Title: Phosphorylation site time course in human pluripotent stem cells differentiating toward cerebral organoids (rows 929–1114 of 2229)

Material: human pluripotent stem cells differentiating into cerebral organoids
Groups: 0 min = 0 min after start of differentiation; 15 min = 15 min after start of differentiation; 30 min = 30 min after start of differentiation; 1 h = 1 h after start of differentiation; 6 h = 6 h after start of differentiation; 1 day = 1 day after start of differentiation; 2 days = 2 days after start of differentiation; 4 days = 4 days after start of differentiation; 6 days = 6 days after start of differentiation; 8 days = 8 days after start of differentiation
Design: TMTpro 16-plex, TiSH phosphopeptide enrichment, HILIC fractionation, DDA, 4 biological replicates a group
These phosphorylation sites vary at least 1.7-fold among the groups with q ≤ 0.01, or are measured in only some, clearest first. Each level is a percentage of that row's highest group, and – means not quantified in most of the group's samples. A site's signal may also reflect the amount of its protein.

gene,site,accession,0 min,15 min,30 min,1 h,6 h,1 day,2 days,4 days,6 days,8 days
ZNF609,S467,O15014,50,51,51,53,48,57,62,72,88,100
ERRFI1,S369,Q9UJM3,39,35,32,34,38,44,51,68,100,75
GAPVD1,S892,Q14C86,52,51,51,54,47,44,36,72,100,79
ZNF385A,S160,Q96PM9,40,45,42,40,48,60,53,82,87,100
KDM3B,S320,Q7LBC6,62,57,38,36,66,67,75,95,84,100
CDK16,S119,Q00536,29,37,36,34,32,46,56,75,92,100
SRC,S17,P12931,48,50,50,51,50,57,66,100,95,96
EIF4G1,S1238,Q04637,47,48,50,48,47,50,52,80,80,100
DNMT1,S714,P26358,91,91,92,90,92,96,100,76,65,56
SRSF4,S431,Q08170,48,49,48,52,49,49,60,80,99,100
AUTS2,S956,Q8WXX7,95,87,86,82,100,99,91,57,45,49
POLR3G,T133,O15318,100,97,97,98,99,79,69,59,46,45
RBMX,S165,P38159,52,63,67,68,61,62,67,86,90,100
UVRAG,S509,Q9P2Y5,47,49,50,49,46,48,50,68,86,100
SALL4,S126,Q9UJQ4,71,71,72,70,74,84,100,88,61,46
AUTS2,S1233,Q8WXX7,95,94,94,91,100,96,88,64,54,57
PKMYT1,T455,Q99640,96,100,97,100,96,84,70,54,51,51
MAP1A,S1146,P78559,42,45,48,46,45,52,55,64,77,100
KIDINS220,S918,Q9ULH0,54,52,57,58,54,57,61,73,90,100
DNMT3B,S136,Q9UBC3,100,95,77,84,87,67,46,48,42,41
TATDN2,S51,Q93075,51,55,53,52,54,61,79,86,87,100
LMNA,S392,P02545,100,92,93,96,93,76,62,62,48,41
SORBS1,S89,Q9BX66,92,100,92,92,90,76,55,53,53,52
CEP170B,S361,J3KQR7,100,98,98,99,96,86,75,57,51,58
FAM83G,S726,A6ND36,90,96,95,100,98,82,69,49,48,42
ATP2B1,S1177,P20020,49,50,48,45,50,66,92,94,96,100
SNAI1,S92,O95863,95,94,98,100,86,70,56,48,47,51
CRYBG1,S257,Q9Y4K1,94,95,94,98,100,69,44,44,42,35
PARP2,S34,Q9UGN5,94,94,95,94,93,100,84,63,50,51
MAP1A,S1818,P78559,45,48,50,51,51,61,59,61,72,100
LARP1,S766,Q6PKG0,100,94,88,99,99,79,60,57,60,54
ARHGAP4,T897,P98171,96,100,95,91,88,83,70,46,40,43
AHDC1,S1064,Q5TGY3,56,57,54,51,62,74,87,100,86,88
FAM83B,S869,Q5T0W9,97,94,100,95,93,92,80,55,44,47
CD99,S168,P14209,41,39,43,43,43,46,45,69,93,100
CLASP1,S649,Q7Z460,49,45,47,44,55,56,60,84,83,100
EPB41,T60,P11171,44,43,42,40,48,66,77,59,85,100
NCL,S67,P19338,97,98,94,93,100,94,86,68,57,46
MEPCE,S254,Q7L2J0,95,85,81,100,78,77,75,42,41,35
EPB41L1,S544,Q9H4G0,50,52,50,48,54,84,99,100,74,83
USP36,S513,Q9P275,100,93,87,85,90,90,65,57,51,44
PPP1R9A,S840,Q9ULJ8,39,43,44,47,40,59,67,95,80,100
PDZRN3,S848,Q9UPQ7,100,100,95,97,80,54,37,36,60,65
LIMCH1,S231,Q9UPQ0,69,74,72,75,85,100,88,37,36,46
PLCB3,S474,Q01970,99,97,100,94,85,82,71,57,50,50
SMC6,S11,Q96SB8,100,94,90,94,94,86,85,61,53,49
NCL,T106,P19338,98,100,99,83,93,85,78,60,56,48
RHPN2,T606,Q8IUC4,88,97,100,99,90,96,78,61,54,52
IRX2,T316,Q9BZI1,97,94,97,100,94,76,57,46,41,38
DPPA4,T215,Q7L190,98,98,99,100,94,73,60,59,54,52
MYCN,S355,P04198,86,79,73,80,86,100,86,57,56,45
ZBTB10,S647,Q96DT7,51,59,55,38,55,63,76,100,80,67
DSG2,S703,Q14126,91,97,93,100,89,83,70,51,54,57
FGD5,S703,Q6ZNL6,100,96,91,94,94,67,55,51,52,53
EPHA2,S901,P29317,45,45,53,49,54,59,68,73,99,100
HIST3H2A,S123,A0A0U1RR32,100,95,97,88,82,68,57,51,50,46
RALGPS2,S296,Q86X27,47,48,48,49,48,54,63,76,92,100
EPB41L3,S88,Q9Y2J2,87,93,85,92,80,64,39,51,64,100
RPAIN,S18,Q86UA6,98,92,90,100,96,91,82,55,46,38
LCA5,S42,Q86VQ0,48,49,47,46,49,57,68,67,71,100
ROBO1,S1055,Q9Y6N7,55,58,57,55,58,79,100,75,55,47
HECW2,S48,Q9P2P5,39,41,40,42,41,45,59,69,77,100
DDX17,S599,Q92841,59,57,54,61,61,65,69,80,100,96
MKI67,S1983,P46013,93,93,93,100,86,81,62,55,43,48
UBAP2L,S608,Q14157,100,97,95,94,95,81,75,63,60,57
GCFC2,S180,P16383,51,50,50,50,53,56,67,75,77,100
YAP1,S109,P46937,57,55,55,55,60,64,69,85,92,100
NSD1,S822,Q96L73,96,93,93,90,100,99,91,65,57,55
YAP1,T110,P46937,56,52,54,54,58,62,68,83,95,100
HNRNPUL2,S193,Q1KMD3,52,53,55,53,52,51,53,77,86,100
TJP1,T1167,Q07157,91,88,86,100,93,83,67,45,50,46
HTATSF1,S529,O43719,50,50,52,51,50,54,59,95,100,96
PBXIP1,S43,Q96AQ6,97,100,98,98,95,84,83,68,59,57
ORC2,T226,Q13416,96,97,96,100,91,95,90,59,55,48
KIAA0753,S287,Q2KHM9,100,93,95,95,97,77,73,55,53,50
ADAR,S825,P55265,98,98,100,96,95,89,81,66,63,57
NEK1,S837,Q96PY6,51,52,55,54,52,60,60,66,80,100
KIF4A,S815,O95239,54,54,57,53,52,73,100,94,80,87
MELK,S356,Q14680,99,98,100,97,100,97,87,67,56,53
IRX1,S432,P78414,74,73,78,80,83,100,85,45,29,33
BUB1,S655,O43683,86,78,93,100,77,56,47,44,43,36
KAT7,T88,O95251,99,100,100,100,100,100,96,77,67,57
PCYT1B,S362,Q9Y5K3,98,100,97,91,93,96,91,62,50,49
CIC,S664,Q96RK0,95,95,97,100,97,79,61,47,47,49
JUND,S100,P17535,28,39,41,39,36,38,27,31,60,100
EIF4G3,S1582,O43432,43,46,46,43,45,46,59,82,87,100
WRNIP1,S153,Q96S55,55,56,56,56,54,55,61,71,83,100
PPIG,S533,Q13427,46,47,45,46,50,51,62,74,86,100
KPNA2,S62,P52292,100,96,93,86,98,87,77,58,56,50
MAP1S,S860,Q66K74,43,51,48,48,58,64,59,92,86,100
THEMIS2,S567,Q5TEJ8,98,99,100,98,99,76,56,50,43,42
MGA,S1457,Q8IWI9,100,98,99,98,99,98,88,66,58,55
DYNC1LI2,S407,O43237,100,95,87,84,100,84,82,53,54,58
PANK2,S169,Q9BZ23,47,46,48,50,48,53,59,73,85,100
TPPP,S160,O94811,72,68,62,62,72,59,51,44,56,100
PHF13,S127,Q86YI8,76,88,83,82,90,100,85,74,61,50
DBF4,S359,Q9UBU7,97,95,96,97,100,94,87,71,63,56
SOGA3,S41,E9PJP2,33,33,35,35,35,35,43,45,62,100
EPB41,S95,P11171,50,43,46,49,58,66,68,91,100,90
SBNO1,S214,A3KN83,55,58,59,59,55,53,74,100,85,83
SYNE2,S2781,Q8WXH0,49,51,51,50,49,54,58,80,87,100
WEE1,S139,P30291,93,96,95,97,95,100,90,63,60,50
WDHD1,S868,O75717,92,97,100,99,94,96,77,73,53,49
EIF4G1,S1209,Q04637,52,51,50,56,75,58,71,81,90,100
SOX4,S354,Q06945,39,37,34,39,40,57,83,75,93,100
SREK1,S427,Q8WXA9,48,51,49,46,54,57,62,83,85,100
SH3PXD2A,S333,H0Y507,97,100,92,98,94,77,77,56,54,55
BUB1B,S543,O60566,100,98,95,95,98,80,70,60,57,53
VPS11,S924,Q9H270,100,96,98,100,93,74,59,48,54,61
TOP2B,T1403,Q02880,38,38,39,39,40,42,44,67,75,100
TRIP12,S169,A0A6Q8PHK0,100,96,93,88,93,85,81,63,57,56
HDGF,S202,P51858,36,32,39,37,32,32,41,80,93,100
MAP1B,S2271,P46821,49,49,47,45,49,61,76,70,80,100
SRSF7,S227,Q16629,92,95,100,100,91,63,45,36,57,47
MAP7,S183,Q14244,91,100,96,98,100,82,59,49,50,55
RSRC2,S85,Q7L4I2,53,57,55,56,53,56,66,90,91,100
ESF1,S153,Q9H501,96,100,96,93,98,91,82,59,51,43
MAP1A,S1326,P78559,36,39,37,38,37,55,38,57,66,100
CENPC,S538,Q03188,52,52,51,54,51,58,78,100,89,96
NAB2,S171,Q15742,50,52,53,54,48,45,57,71,100,70
MIS18BP1,S1116,Q6P0N0,93,96,100,96,84,80,77,57,48,50
DTL,S655,Q9NZJ0,90,92,85,87,100,99,83,65,50,48
USP1,S327,O94782,95,93,97,100,98,100,88,67,55,50
HTATSF1,S713,O43719,55,57,58,58,55,60,70,100,97,94
AP3D1,S829,O14617,94,100,93,95,94,81,76,47,51,50
PODXL2,S596,Q9NZ53,48,50,52,51,54,66,73,80,86,100
UBR4,S1763,Q5T4S7,83,84,85,84,91,100,94,67,53,50
NIFK,T223,Q9BYG3,98,94,83,85,98,89,100,57,53,44
SLC7A2,S455,P52569,95,94,100,95,93,83,74,51,50,46
ARHGEF40,S1082,Q8TER5,52,49,54,57,54,48,56,93,97,100
TUT4,S1323,Q5TAX3,52,48,50,50,47,50,56,88,100,82
CEP170B,S620,J3KQR7,84,86,94,100,86,77,70,48,43,45
KIF4A,S394,O95239,48,49,49,47,51,70,100,88,72,75
FAM83G,S356,A6ND36,90,100,95,96,98,85,88,60,51,41
ZEB2,S731,O60315,42,44,43,38,48,89,66,99,100,91
NEO1,S1401,Q92859,52,52,54,48,47,45,55,67,92,100
CTNNA1,S655,P35221,34,41,43,41,37,47,51,93,100,86
ATAT1,S315,Q5SQI0,51,50,49,49,47,54,61,66,69,100
MAP1B,S541,P46821,23,24,21,19,25,34,36,50,63,100
ENAH,T489,Q8N8S7,100,100,89,83,99,94,76,57,51,61
CRYBG1,S511,Q9Y4K1,100,92,93,96,85,67,56,40,46,44
KIAA1217,S1568,Q5T5P2,100,93,92,99,87,73,49,44,46,45
SRRM2,S1424,Q9UQ35,100,100,98,95,96,83,78,65,57,58
METAP2,S74,P50579,96,98,86,76,100,99,72,55,37,35
HMGN1,S86,P05114,51,46,45,45,45,50,57,92,100,99
MARCKSL1,S151,P49006,43,42,42,42,39,41,38,44,66,100
TBC1D5,S522,Q92609,52,52,52,55,53,54,63,81,85,100
DKC1,S21,O60832,100,97,95,96,98,92,94,70,62,54
BRCA2,S93,P51587,95,93,96,100,94,99,87,67,57,53
H1-4,S36,P10412,57,57,56,56,58,63,72,87,93,100
BOD1L1,S2905,Q8NFC6,97,88,82,88,100,94,93,65,58,53
PHF6,S155,Q8IWS0,50,53,44,49,56,66,62,87,100,91
FAM171A2,S789,A8MVW0,56,56,59,60,60,65,84,100,93,97
KMT2B,T278,Q9UMN6,100,95,89,99,90,90,91,61,57,51
MBD3,S85,O95983,87,95,100,92,86,81,59,57,54,47
NASP,S428,P49321,56,58,60,57,61,64,78,100,89,86
ATP2B1,S1182,P20020,49,51,49,48,51,68,91,97,100,99
CHAMP1,S427,Q96JM3,57,55,57,57,57,65,79,100,100,94
TNIK,S548,Q9UKE5,100,97,96,100,93,81,64,51,50,59
DDX24,S82,Q9GZR7,93,100,100,94,89,80,75,65,59,56
TCOF1,T914,Q13428,100,96,96,95,96,96,92,72,64,56
SMARCA4,S1382,P51532,96,96,100,95,97,89,92,78,60,49
SHANK2,S110,H7C1X5,100,99,97,96,93,76,62,49,46,46
KLF3,S71,P57682,55,56,57,55,57,63,72,89,99,100
PLEKHA7,S556,Q6IQ23,91,89,89,87,100,92,84,62,52,53
SKI,S515,P12755,77,78,75,73,82,91,100,92,64,46
PTMS,S101,P20962,39,37,45,40,44,50,65,100,85,83
WRNIP1,S75,Q96S55,49,52,50,53,47,52,48,61,84,100
LIG1,S51,P18858,87,84,84,86,92,100,91,59,52,53
HNRNPUL2,S161,Q1KMD3,45,47,49,48,45,47,50,79,91,100
CBARP,S528,Q8N350,46,47,46,45,47,54,65,78,87,100
EGLN1,S125,Q9GZT9,42,47,46,44,41,39,44,41,60,100
H1-5,S107,P16401,33,31,33,31,39,41,52,100,79,85
NAP1L4,S7,Q99733,94,100,97,95,93,94,77,75,62,57
RRBP1,S533,Q9P2E9,100,100,100,95,92,87,71,61,49,44
NCOR1,T1522,O75376,54,50,44,45,58,72,96,100,97,91
TTF1,T115,Q15361,97,96,99,85,100,90,87,57,55,57
TCF20,S1259,Q9UGU0,49,43,46,49,51,57,65,69,92,100
NUP35,T106,Q8NFH5,100,88,84,88,94,80,70,52,45,53
BOD1L1,T1354,Q8NFC6,98,93,92,100,98,87,92,62,58,54
DDX21,S13,Q9NR30,99,93,99,100,90,80,71,60,53,48
ZNF219,T257,Q9P2Y4,54,54,54,53,56,65,80,88,99,100
GAB1,S389,Q13480,46,46,46,45,44,47,45,50,77,100
PCYT1B,S319,Q9Y5K3,87,79,85,100,86,93,79,55,37,36
CDC20,S41,Q12834,100,94,91,97,99,95,89,57,53,51
FARP1,S889,Q9Y4F1,45,44,45,45,46,46,52,87,97,100